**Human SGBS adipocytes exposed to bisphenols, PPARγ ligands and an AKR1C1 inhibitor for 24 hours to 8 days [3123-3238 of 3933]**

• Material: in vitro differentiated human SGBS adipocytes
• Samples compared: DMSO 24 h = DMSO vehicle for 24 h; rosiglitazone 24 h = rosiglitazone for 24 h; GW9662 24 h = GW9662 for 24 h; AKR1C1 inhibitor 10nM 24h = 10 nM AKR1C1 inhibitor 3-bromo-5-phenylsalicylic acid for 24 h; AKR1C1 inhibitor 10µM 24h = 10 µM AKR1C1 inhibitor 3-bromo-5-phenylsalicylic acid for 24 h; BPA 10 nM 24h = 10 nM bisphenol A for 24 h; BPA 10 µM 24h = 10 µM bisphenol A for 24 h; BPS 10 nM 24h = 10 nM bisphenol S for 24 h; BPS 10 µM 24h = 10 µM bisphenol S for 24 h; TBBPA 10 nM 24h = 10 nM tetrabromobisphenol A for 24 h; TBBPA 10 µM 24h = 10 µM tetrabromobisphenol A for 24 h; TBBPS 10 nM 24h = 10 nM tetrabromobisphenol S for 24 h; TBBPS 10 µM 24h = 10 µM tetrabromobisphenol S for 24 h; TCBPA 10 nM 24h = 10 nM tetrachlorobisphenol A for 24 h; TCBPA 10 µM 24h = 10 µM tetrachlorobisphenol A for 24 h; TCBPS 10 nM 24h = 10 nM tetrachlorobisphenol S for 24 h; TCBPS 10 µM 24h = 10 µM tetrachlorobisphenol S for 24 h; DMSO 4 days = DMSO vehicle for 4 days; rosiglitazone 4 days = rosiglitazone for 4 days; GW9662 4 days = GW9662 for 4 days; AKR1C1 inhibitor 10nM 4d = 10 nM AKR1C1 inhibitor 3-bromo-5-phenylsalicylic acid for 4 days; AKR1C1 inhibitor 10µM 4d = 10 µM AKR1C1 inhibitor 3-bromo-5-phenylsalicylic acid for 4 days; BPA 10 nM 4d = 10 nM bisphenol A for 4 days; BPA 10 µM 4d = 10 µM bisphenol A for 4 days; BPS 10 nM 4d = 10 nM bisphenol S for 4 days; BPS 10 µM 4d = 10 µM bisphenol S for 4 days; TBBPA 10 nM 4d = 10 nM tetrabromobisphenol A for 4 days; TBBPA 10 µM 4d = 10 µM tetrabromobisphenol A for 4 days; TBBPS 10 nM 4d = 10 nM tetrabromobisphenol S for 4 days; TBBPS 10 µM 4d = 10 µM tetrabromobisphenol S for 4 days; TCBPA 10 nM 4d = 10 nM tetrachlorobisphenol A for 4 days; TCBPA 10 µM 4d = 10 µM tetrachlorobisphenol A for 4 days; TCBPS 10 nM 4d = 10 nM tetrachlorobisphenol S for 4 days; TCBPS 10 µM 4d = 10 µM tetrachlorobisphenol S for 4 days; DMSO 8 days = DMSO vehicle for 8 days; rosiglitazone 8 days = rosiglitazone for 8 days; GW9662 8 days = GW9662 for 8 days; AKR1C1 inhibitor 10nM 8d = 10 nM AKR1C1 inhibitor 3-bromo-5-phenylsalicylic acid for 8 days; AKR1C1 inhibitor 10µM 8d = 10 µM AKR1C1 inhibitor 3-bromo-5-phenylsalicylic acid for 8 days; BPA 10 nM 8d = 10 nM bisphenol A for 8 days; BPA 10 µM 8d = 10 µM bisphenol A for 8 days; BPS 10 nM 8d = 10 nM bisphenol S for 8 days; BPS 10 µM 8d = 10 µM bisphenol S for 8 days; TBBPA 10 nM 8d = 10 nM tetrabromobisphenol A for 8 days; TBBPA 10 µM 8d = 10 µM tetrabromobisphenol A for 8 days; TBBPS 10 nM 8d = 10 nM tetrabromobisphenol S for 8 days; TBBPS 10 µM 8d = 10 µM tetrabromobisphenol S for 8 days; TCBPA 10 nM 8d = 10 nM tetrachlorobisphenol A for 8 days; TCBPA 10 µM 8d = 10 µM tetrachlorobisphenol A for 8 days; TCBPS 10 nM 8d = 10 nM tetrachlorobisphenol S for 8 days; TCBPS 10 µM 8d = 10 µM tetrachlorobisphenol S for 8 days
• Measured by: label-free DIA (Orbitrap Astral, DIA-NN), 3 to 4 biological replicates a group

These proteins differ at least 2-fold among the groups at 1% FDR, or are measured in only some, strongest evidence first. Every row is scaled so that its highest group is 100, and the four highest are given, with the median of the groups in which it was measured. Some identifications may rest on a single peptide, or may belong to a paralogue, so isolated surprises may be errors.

gene name	protein	levels
GMIP	GEM-interacting protein	TCBPA 10 µM 24h (100), GW9662 4 days (96), BPS 10 nM 24h (93), rosiglitazone 24 h (92), median of 51 (69)
ANTKMT	Adenine nucleotide translocase lysine N-methyltransferase	rosiglitazone 8 days (100), BPS 10 nM 24h (97), rosiglitazone 24 h (97), TBBPA 10 nM 24h (95), median of 47 (50)
MVB12A	Multivesicular body subunit 12A	TBBPA 10 µM 8d (100), TCBPA 10 µM 8d (85), BPA 10 nM 8d (83), AKR1C1 inhibitor 10nM 8d (83), median of 51 (70)
MED25	Mediator of RNA polymerase II transcription subunit 25	DMSO 24 h (100), rosiglitazone 8 days (82), BPS 10 nM 24h (82), TCBPS 10 µM 24h (82), median of 51 (60)
ACAP3	Arf-GAP with coiled-coil, ANK repeat and PH domain-containing protein 3	BPS 10 nM 4d (100), BPA 10 µM 8d (99), TBBPS 10 nM 8d (98), DMSO 8 days (97), median of 51 (85)
EIF4ENIF1	Eukaryotic translation initiation factor 4E transporter	TCBPS 10 nM 24h (100), GW9662 24 h (87), rosiglitazone 24 h (87), AKR1C1 inhibitor 10nM 24h (85), median of 51 (72)
RPP21	Ribonuclease P protein subunit p21	DMSO 24 h (100), TBBPA 10 µM 24h (87), GW9662 24 h (79), AKR1C1 inhibitor 10nM 24h (77), median of 51 (59)
POLR2C	DNA-directed RNA polymerase II subunit RPB3	TBBPS 10 µM 8d (100), TCBPS 10 µM 4d (100), BPA 10 µM 4d (91), BPA 10 nM 4d (91), median of 51 (75)
TAF10	Transcription initiation factor TFIID subunit 10	TCBPS 10 µM 4d (100), TBBPS 10 µM 4d (92), TCBPS 10 µM 24h (87), rosiglitazone 4 days (86), median of 50 (59)
LXN	Latexin	TBBPA 10 µM 8d (100), TCBPA 10 µM 8d (92), TBBPA 10 µM 4d (92), BPA 10 nM 8d (88), median of 51 (71)
CCDC168	Leucine-rich repeat transmembrane protein CCDC168	TCBPS 10 µM 8d (100), TCBPA 10 µM 8d (96), rosiglitazone 8 days (96), DMSO 8 days (89), median of 51 (66)
NUCB1	Nucleobindin-1	BPA 10 nM 4d (100), TCBPA 10 nM 4d (97), DMSO 4 days (86), AKR1C1 inhibitor 10nM 4d (83), median of 51 (49)
TSC22D2	TSC22 domain family protein 2	GW9662 24 h (100), TBBPA 10 µM 24h (97), DMSO 24 h (96), rosiglitazone 8 days (93), median of 51 (66)
TSSC4	U5 small nuclear ribonucleoprotein TSSC4	TBBPS 10 µM 4d (100), BPS 10 µM 4d (93), BPA 10 µM 4d (81), TCBPS 10 nM 4d (80), median of 51 (59)
ALKBH1	Nucleic acid dioxygenase ALKBH1	rosiglitazone 24 h (100), GW9662 24 h (91), GW9662 8 days (81), rosiglitazone 8 days (77), median of 51 (58)
TRUB2	Pseudouridylate synthase TRUB2, mitochondrial	AKR1C1 inhibitor 10µM 8d (100), TBBPA 10 nM 4d (99), TBBPS 10 µM 4d (98), TBBPS 10 µM 8d (97), median of 51 (81)
ZNF316	Zinc finger protein 316	rosiglitazone 24 h (100), BPA 10 µM 24h (98), TBBPA 10 nM 24h (92), TBBPA 10 µM 24h (85), median of 48 (55)
SYDE1	Rho GTPase-activating protein SYDE1	AKR1C1 inhibitor 10nM 8d (100), AKR1C1 inhibitor 10nM 4d (96), BPS 10 nM 8d (91), TBBPA 10 nM 8d (86), median of 51 (74)
CEBPZOS	Protein CEBPZOS	TBBPA 10 µM 4d (100), TCBPA 10 µM 4d (97), TCBPA 10 µM 8d (94), TCBPS 10 µM 8d (94), median of 51 (69)
LRRC20	Leucine-rich repeat-containing protein 20	AKR1C1 inhibitor 10µM 8d (100), TBBPS 10 µM 8d (92), GW9662 4 days (83), TCBPS 10 µM 8d (82), median of 51 (65)
PSEN2	Presenilin-2	TBBPA 10 nM 8d (100), BPA 10 µM 8d (99), TBBPA 10 µM 8d (97), GW9662 4 days (96), median of 51 (74)
MAL2	Protein MAL2	TBBPA 10 µM 8d (100), TCBPA 10 µM 8d (49), AKR1C1 inhibitor 10nM 8d (35), AKR1C1 inhibitor 10µM 8d (35), median of 24 (18)
SLC35A2	UDP-galactose translocator	AKR1C1 inhibitor 10µM 8d (100), TBBPS 10 nM 8d (86), BPA 10 µM 8d (83), TBBPA 10 nM 8d (82), median of 51 (71)
REEP4	Receptor expression-enhancing protein 4	rosiglitazone 24 h (100), DMSO 24 h (94), GW9662 24 h (86), TCBPA 10 µM 24h (81), median of 51 (64)
RNPC3	RNA-binding region-containing protein 3	BPS 10 µM 24h (100), AKR1C1 inhibitor 10µM 24h (66), TBBPS 10 µM 24h (60), BPS 10 nM 8d (58), median of 29 (29)
MYO3B	Myosin-IIIb	AKR1C1 inhibitor 10nM 8d (100), BPA 10 nM 8d (84), TCBPA 10 µM 8d (83), AKR1C1 inhibitor 10µM 8d (73), median of 15 (57)
MRPL10	Large ribosomal subunit protein uL10m	TBBPA 10 µM 24h (100), BPA 10 µM 24h (93), rosiglitazone 8 days (93), TCBPA 10 µM 24h (92), median of 51 (77)
TGFB1	Transforming growth factor beta-1 proprotein	TBBPA 10 nM 24h (100), BPS 10 nM 24h (99), AKR1C1 inhibitor 10nM 24h (94), TCBPS 10 µM 24h (94), median of 51 (72)
FUNDC1	FUN14 domain-containing protein 1	BPS 10 µM 24h (100), TBBPS 10 nM 24h (90), TCBPS 10 nM 24h (72), BPS 10 nM 24h (64), median of 49 (44)
SLC39A3	Zinc transporter ZIP3	TCBPS 10 nM 24h (100), TCBPS 10 µM 4d (99), rosiglitazone 8 days (97), DMSO 24 h (97), median of 51 (66)
B4GALT5	Beta-1,4-galactosyltransferase 5	TCBPA 10 µM 8d (100), BPA 10 µM 8d (87), TCBPA 10 nM 24h (78), DMSO 24 h (75), median of 51 (53)
KAT8	Histone acetyltransferase KAT8	rosiglitazone 8 days (100), rosiglitazone 24 h (83), TCBPA 10 µM 24h (72), GW9662 24 h (70), median of 51 (47)
P2RX4	P2X purinoceptor 4	TBBPA 10 µM 8d (100), TBBPA 10 µM 24h (75), TBBPA 10 µM 4d (73), BPS 10 nM 24h (71), median of 51 (56)
PEBP1	Phosphatidylethanolamine-binding protein 1	TCBPS 10 µM 8d (100), rosiglitazone 8 days (98), TBBPS 10 µM 8d (88), BPS 10 µM 8d (87), median of 51 (68)
RAMAC	RNA guanine-N7 methyltransferase activating subunit	TCBPA 10 nM 24h (100), TBBPA 10 µM 4d (86), rosiglitazone 4 days (83), TBBPS 10 µM 24h (81), median of 51 (64)
S1PR2	Sphingosine 1-phosphate receptor 2	TBBPA 10 µM 8d (100), AKR1C1 inhibitor 10µM 24h (82), TCBPA 10 nM 8d (80), BPA 10 nM 8d (80), median of 51 (61)
DPH1	2-(3-amino-3-carboxypropyl)histidine synthase subunit 1	TCBPS 10 µM 8d (100), rosiglitazone 8 days (99), rosiglitazone 4 days (98), rosiglitazone 24 h (89), median of 51 (67)
PHF6	PHD finger protein 6	TBBPA 10 nM 24h (100), rosiglitazone 8 days (99), GW9662 24 h (98), rosiglitazone 24 h (95), median of 51 (78)
SF3B6	Splicing factor 3B subunit 6	rosiglitazone 24 h (100), AKR1C1 inhibitor 10nM 24h (94), TBBPS 10 nM 24h (94), AKR1C1 inhibitor 10µM 24h (91), median of 51 (80)
MRM1	rRNA methyltransferase 1, mitochondrial	rosiglitazone 4 days (100), rosiglitazone 8 days (100), DMSO 24 h (99), TBBPA 10 nM 4d (98), median of 51 (75)
FAM107B	Protein FAM107B	DMSO 8 days (100), GW9662 8 days (97), TCBPA 10 µM 8d (80), TBBPS 10 nM 8d (76), median of 51 (61)
MMACHC	Cyanocobalamin reductase / alkylcobalamin dealkylase	DMSO 24 h (100), rosiglitazone 24 h (67), rosiglitazone 8 days (49), TBBPA 10 µM 24h (46), median of 44 (36)
IKBKE	Inhibitor of nuclear factor kappa-B kinase subunit epsilon	TCBPA 10 µM 4d (100), TBBPA 10 nM 8d (90), BPA 10 µM 4d (90), TCBPA 10 µM 8d (88), median of 51 (74)
TMEM39A	Transmembrane protein 39A	BPS 10 µM 24h (100), AKR1C1 inhibitor 10µM 24h (90), DMSO 24 h (87), TBBPS 10 nM 24h (85), median of 50 (51)
DTX4	E3 ubiquitin-protein ligase DTX4	rosiglitazone 24 h (100), TBBPA 10 µM 24h (97), rosiglitazone 4 days (90), BPS 10 nM 24h (80), median of 47 (50)
RASAL2	Ras GTPase-activating protein nGAP	TBBPA 10 µM 8d (100), TCBPS 10 nM 8d (91), AKR1C1 inhibitor 10nM 24h (91), TCBPA 10 µM 24h (90), median of 51 (75)
CNBP	CCHC-type zinc finger nucleic acid binding protein	TBBPS 10 nM 24h (100), rosiglitazone 24 h (92), DMSO 24 h (84), BPS 10 µM 4d (82), median of 51 (57)
TPT1	Translationally-controlled tumor protein	TBBPS 10 µM 8d (100), TCBPS 10 µM 4d (97), BPA 10 nM 4d (93), TCBPA 10 nM 4d (92), median of 51 (67)
TM2D2	TM2 domain-containing protein 2	TBBPS 10 µM 24h (100), TCBPS 10 µM 24h (97), DMSO 24 h (88), BPA 10 nM 24h (84), median of 44 (46)
SOD1	Superoxide dismutase [Cu-Zn]	DMSO 8 days (100), TBBPS 10 µM 8d (96), TBBPA 10 µM 8d (95), TCBPA 10 nM 4d (94), median of 51 (64)
PCSK9	Proprotein convertase subtilisin/kexin type 9	BPS 10 nM 8d (100), TBBPA 10 nM 8d (98), DMSO 8 days (89), BPA 10 µM 8d (89), median of 47 (59)
ELOF1	Transcription elongation factor 1 homolog	TBBPA 10 µM 4d (100), TBBPA 10 µM 8d (89), TCBPA 10 µM 4d (86), TCBPS 10 nM 24h (84), median of 51 (57)
GCSH	Glycine cleavage system H protein, mitochondrial	TCBPA 10 nM 4d (100), BPS 10 nM 8d (97), TBBPS 10 µM 8d (91), TCBPS 10 µM 8d (87), median of 51 (45)
LPCAT4	Lysophospholipid acyltransferase LPCAT4	TCBPA 10 µM 8d (100), BPA 10 nM 8d (99), BPS 10 nM 8d (93), TCBPS 10 nM 8d (90), median of 51 (64)
IFT27	Intraflagellar transport protein 27 homolog	TBBPA 10 µM 4d (100), TBBPA 10 µM 8d (98), TCBPA 10 µM 8d (87), TBBPS 10 µM 8d (86), median of 51 (60)
TRIQK	Triple QxxK/R motif-containing protein	TBBPA 10 µM 8d (100), BPS 10 µM 4d (97), AKR1C1 inhibitor 10µM 8d (96), AKR1C1 inhibitor 10nM 8d (95), median of 51 (64)
PKD1	Polycystin-1	DMSO 24 h (100), rosiglitazone 24 h (92), DMSO 4 days (51), GW9662 24 h (45), median of 50 (27)
SLC35C2	Solute carrier family 35 member C2	GW9662 4 days (100), AKR1C1 inhibitor 10nM 8d (93), rosiglitazone 4 days (92), AKR1C1 inhibitor 10µM 4d (90), median of 51 (67)
PLA2G6	85/88 kDa calcium-independent phospholipase A2	DMSO 24 h (100), DMSO 8 days (92), GW9662 24 h (87), rosiglitazone 8 days (87), median of 51 (72)
FER1L6	Fer-1-like protein 6	TBBPA 10 µM 8d (100), DMSO 4 days (77), TCBPA 10 µM 8d (76), TCBPA 10 µM 4d (54), median of 11 (34)
XAF1	XIAP-associated factor 1	TCBPA 10 µM 8d (100), TBBPA 10 µM 4d (93), TCBPA 10 µM 4d (80), DMSO 4 days (73), median of 41 (40)
ORMDL2	ORM1-like protein 2	BPS 10 µM 24h (100), TCBPS 10 µM 24h (90), GW9662 24 h (89), DMSO 24 h (86), median of 51 (69)
MAFG	Transcription factor MafG	TBBPA 10 µM 8d (100), TCBPA 10 µM 8d (89), GW9662 24 h (87), TBBPA 10 µM 24h (76), median of 46 (42)
IMPA2	Inositol monophosphatase 2	TBBPA 10 µM 8d (100), AKR1C1 inhibitor 10nM 8d (71), TCBPA 10 nM 8d (69), TBBPS 10 nM 8d (67), median of 51 (47)
AGGF1	Angiogenic factor with G patch and FHA domains 1	TBBPS 10 µM 8d (100), TBBPA 10 µM 4d (89), TBBPA 10 µM 24h (70), TBBPA 10 µM 8d (67), median of 44 (37)
CAPNS1	Calpain small subunit 1	TCBPA 10 nM 4d (100), DMSO 4 days (98), BPA 10 nM 4d (95), BPS 10 nM 8d (89), median of 51 (61)
MITF	Microphthalmia-associated transcription factor	TBBPS 10 nM 8d (100), AKR1C1 inhibitor 10µM 8d (97), AKR1C1 inhibitor 10nM 8d (97), BPA 10 nM 4d (96), median of 51 (79)
HDAC5	Histone deacetylase 5	BPA 10 µM 4d (100), AKR1C1 inhibitor 10nM 8d (95), TCBPA 10 nM 4d (79), BPS 10 nM 8d (79), median of 50 (61)
DNAJA4	DnaJ homolog subfamily A member 4	TCBPA 10 µM 8d (100), rosiglitazone 8 days (98), TBBPA 10 µM 8d (93), DMSO 24 h (85), median of 51 (66)
TRAPPC2/TRAPPC2B	Trafficking protein particle complex subunit 2	AKR1C1 inhibitor 10µM 8d (100), TBBPA 10 µM 4d (94), TBBPS 10 µM 8d (92), AKR1C1 inhibitor 10nM 8d (92), median of 51 (79)
CHP1	Calcineurin B homologous protein 1	BPS 10 µM 4d (100), TCBPA 10 nM 4d (94), BPS 10 nM 8d (87), BPA 10 nM 4d (85), median of 51 (51)
RSL24D1	Probable ribosome biogenesis protein RLP24	AKR1C1 inhibitor 10µM 24h (100), AKR1C1 inhibitor 10nM 24h (78), BPS 10 µM 24h (64), TBBPA 10 µM 8d (54), median of 50 (35)
LRP5	Low-density lipoprotein receptor-related protein 5	TBBPS 10 µM 8d (100), TBBPS 10 µM 4d (99), TCBPS 10 µM 24h (92), rosiglitazone 8 days (91), median of 50 (72)
ATF6B	Cyclic AMP-dependent transcription factor ATF-6 beta	TBBPA 10 µM 4d (100), TCBPA 10 nM 24h (96), TCBPA 10 µM 8d (95), TCBPA 10 µM 4d (81), median of 51 (59)
FKRP	Ribitol 5-phosphate transferase FKRP	BPS 10 nM 24h (100), AKR1C1 inhibitor 10µM 24h (100), TBBPA 10 µM 24h (96), BPS 10 µM 24h (95), median of 51 (66)
PODN	Podocan	TCBPA 10 µM 4d (100), BPS 10 nM 8d (80), AKR1C1 inhibitor 10nM 4d (75), DMSO 24 h (73), median of 51 (52)
DHRS13	Dehydrogenase/reductase SDR family member 13	TCBPA 10 µM 8d (100), TBBPA 10 µM 8d (98), TBBPA 10 µM 4d (76), TCBPA 10 µM 4d (73), median of 50 (45)
ISCU	Iron-sulfur cluster assembly enzyme ISCU	TCBPA 10 µM 8d (100), TBBPA 10 µM 4d (93), TCBPA 10 µM 4d (90), AKR1C1 inhibitor 10nM 8d (81), median of 51 (66)
TSPAN9	Tetraspanin-9	TBBPA 10 µM 8d (100), TCBPS 10 nM 8d (71), BPS 10 nM 8d (70), TBBPS 10 nM 8d (69), median of 51 (59)
CDKN1B	Cyclin-dependent kinase inhibitor 1B	TBBPA 10 µM 4d (100), TBBPS 10 µM 4d (81), TCBPA 10 nM 24h (80), DMSO 24 h (79), median of 51 (59)
POLR2H	DNA-directed RNA polymerases I, II, and III subunit RPABC3	rosiglitazone 24 h (100), DMSO 24 h (82), rosiglitazone 8 days (79), TBBPS 10 µM 24h (79), median of 51 (64)
TMEM50A	Transmembrane protein 50A	TBBPA 10 µM 8d (100), AKR1C1 inhibitor 10µM 24h (68), GW9662 24 h (66), BPS 10 µM 8d (64), median of 51 (46)
PTPN21	Tyrosine-protein phosphatase non-receptor type 21	BPS 10 nM 8d (100), BPA 10 nM 8d (89), AKR1C1 inhibitor 10nM 8d (85), TBBPA 10 µM 4d (82), median of 51 (66)
SUFU	Suppressor of fused homolog	BPA 10 nM 8d (100), AKR1C1 inhibitor 10nM 8d (98), TCBPA 10 µM 8d (97), TCBPA 10 nM 8d (96), median of 51 (74)
DESI1	Desumoylating isopeptidase 1	TCBPA 10 µM 24h (100), TCBPS 10 µM 24h (90), TBBPA 10 µM 24h (87), TBBPS 10 µM 8d (85), median of 45 (42)
MAPK10	Mitogen-activated protein kinase 10	TCBPS 10 µM 8d (100), rosiglitazone 8 days (92), TBBPS 10 µM 8d (90), rosiglitazone 4 days (86), median of 51 (63)
TRMT1L	tRNA (guanine(27)-N(2))-dimethyltransferase	GW9662 24 h (100), DMSO 24 h (100), rosiglitazone 24 h (97), AKR1C1 inhibitor 10nM 24h (92), median of 51 (80)
PRR5	Proline-rich protein 5	rosiglitazone 8 days (100), rosiglitazone 4 days (87), TBBPS 10 nM 24h (79), TBBPA 10 nM 24h (79), median of 51 (61)
PPP1R9A	Neurabin-1	TBBPA 10 µM 8d (100), TCBPA 10 µM 4d (99), BPA 10 nM 8d (94), AKR1C1 inhibitor 10nM 4d (94), median of 51 (61)
MT-CO2	Cytochrome c oxidase subunit 2	AKR1C1 inhibitor 10µM 8d (100), GW9662 4 days (98), DMSO 4 days (97), TCBPS 10 nM 8d (95), median of 51 (83)
PLD2	Phospholipase D2	AKR1C1 inhibitor 10nM 8d (100), BPA 10 nM 8d (99), TBBPS 10 nM 8d (98), TCBPS 10 nM 8d (95), median of 51 (71)
LENG1	Leukocyte receptor cluster member 1	rosiglitazone 24 h (100), DMSO 24 h (82), TCBPA 10 µM 24h (78), GW9662 24 h (74), median of 51 (54)
TUBAL3	Tubulin alpha chain-like 3	BPA 10 nM 24h (100), TCBPA 10 nM 24h (97), rosiglitazone 24 h (97), BPA 10 µM 24h (96), median of 51 (67)
MAVS	Mitochondrial antiviral-signaling protein	AKR1C1 inhibitor 10µM 8d (100), BPA 10 µM 8d (93), TCBPS 10 nM 4d (89), DMSO 24 h (89), median of 51 (82)
HEG1	Protein HEG homolog 1	TCBPA 10 µM 8d (100), BPS 10 nM 24h (97), AKR1C1 inhibitor 10nM 24h (87), GW9662 4 days (84), median of 51 (54)
FAM136A	Protein FAM136A	TBBPS 10 µM 8d (100), TCBPA 10 nM 24h (99), TCBPS 10 µM 4d (99), BPA 10 nM 24h (93), median of 51 (72)
MRPS21	Small ribosomal subunit protein bS21m	TCBPS 10 µM 8d (100), TBBPS 10 µM 4d (99), BPS 10 µM 4d (97), rosiglitazone 4 days (97), median of 51 (88)
MCEE	Methylmalonyl-CoA epimerase, mitochondrial	TBBPS 10 µM 8d (100), TCBPS 10 µM 4d (96), BPA 10 µM 4d (90), TBBPA 10 nM 4d (88), median of 51 (64)
WDR25	WD repeat-containing protein 25	TBBPA 10 µM 8d (100), TCBPS 10 µM 24h (75), rosiglitazone 8 days (74), TCBPA 10 µM 8d (66), median of 51 (45)
CFAP298	Cilia- and flagella-associated protein 298	TBBPS 10 nM 24h (100), TBBPA 10 µM 8d (89), DMSO 4 days (88), TBBPS 10 µM 24h (86), median of 51 (69)
PBX1	Pre-B-cell leukemia transcription factor 1	TCBPS 10 µM 24h (100), rosiglitazone 24 h (100), TCBPA 10 µM 24h (99), BPS 10 µM 24h (96), median of 51 (83)
CYTH3	Cytohesin-3	BPS 10 nM 24h (100), AKR1C1 inhibitor 10µM 24h (99), AKR1C1 inhibitor 10nM 8d (96), TBBPA 10 nM 24h (94), median of 51 (73)
DCK	Deoxycytidine kinase	AKR1C1 inhibitor 10nM 8d (100), BPS 10 nM 8d (98), BPA 10 nM 8d (97), DMSO 24 h (94), median of 51 (77)
CLDN1	Claudin-1	TBBPA 10 µM 8d (100), TCBPA 10 µM 8d (29)
MAGED1	Melanoma-associated antigen D1	TCBPA 10 µM 24h (100), TCBPS 10 µM 24h (99), TBBPS 10 µM 24h (98), TBBPS 10 µM 4d (97), median of 51 (84)
TBC1D9	TBC1 domain family member 9	TBBPA 10 µM 24h (100), TCBPS 10 µM 4d (95), TBBPS 10 µM 24h (93), TBBPS 10 µM 4d (92), median of 51 (61)
LIMS2	LIM and senescent cell antigen-like-containing domain protein 2	BPA 10 nM 8d (100), AKR1C1 inhibitor 10nM 4d (99), AKR1C1 inhibitor 10nM 24h (98), GW9662 4 days (94), median of 51 (75)
TDRD7	Tudor domain-containing protein 7	TBBPA 10 µM 8d (100), TCBPA 10 µM 8d (74), BPS 10 nM 24h (73), TBBPA 10 µM 4d (71), median of 50 (50)
IDS	Iduronate 2-sulfatase	rosiglitazone 4 days (100), TCBPA 10 nM 24h (76), DMSO 24 h (76), rosiglitazone 24 h (74), median of 50 (38)
EXOSC5	Exosome complex component RRP46	rosiglitazone 24 h (100), DMSO 24 h (97), GW9662 24 h (86), TCBPA 10 µM 24h (82), median of 51 (65)
EIF4EBP1	Eukaryotic translation initiation factor 4E-binding protein 1	DMSO 4 days (100), TBBPA 10 µM 8d (81), TBBPS 10 µM 24h (75), rosiglitazone 4 days (38), median of 14 (25)
GPR107	Protein GPR107	TBBPA 10 µM 8d (100), TCBPS 10 µM 24h (79), DMSO 24 h (75), TCBPA 10 nM 24h (75), median of 51 (61)
EIF3K	Eukaryotic translation initiation factor 3 subunit K	DMSO 4 days (100), BPA 10 µM 24h (90), TCBPA 10 nM 4d (83), TBBPA 10 nM 24h (83), median of 51 (59)
C6orf120	UPF0669 protein C6orf120	rosiglitazone 8 days (100), DMSO 8 days (97), BPA 10 µM 4d (95), BPA 10 µM 24h (92), median of 51 (67)
UNC93B1	Protein unc-93 homolog B1	AKR1C1 inhibitor 10µM 8d (100), AKR1C1 inhibitor 10µM 4d (92), AKR1C1 inhibitor 10nM 8d (90), TCBPS 10 nM 8d (85), median of 48 (52)
OSCP1	Protein OSCP1	TBBPA 10 µM 8d (100), TBBPA 10 µM 4d (94), AKR1C1 inhibitor 10nM 4d (82), GW9662 4 days (81), median of 51 (62)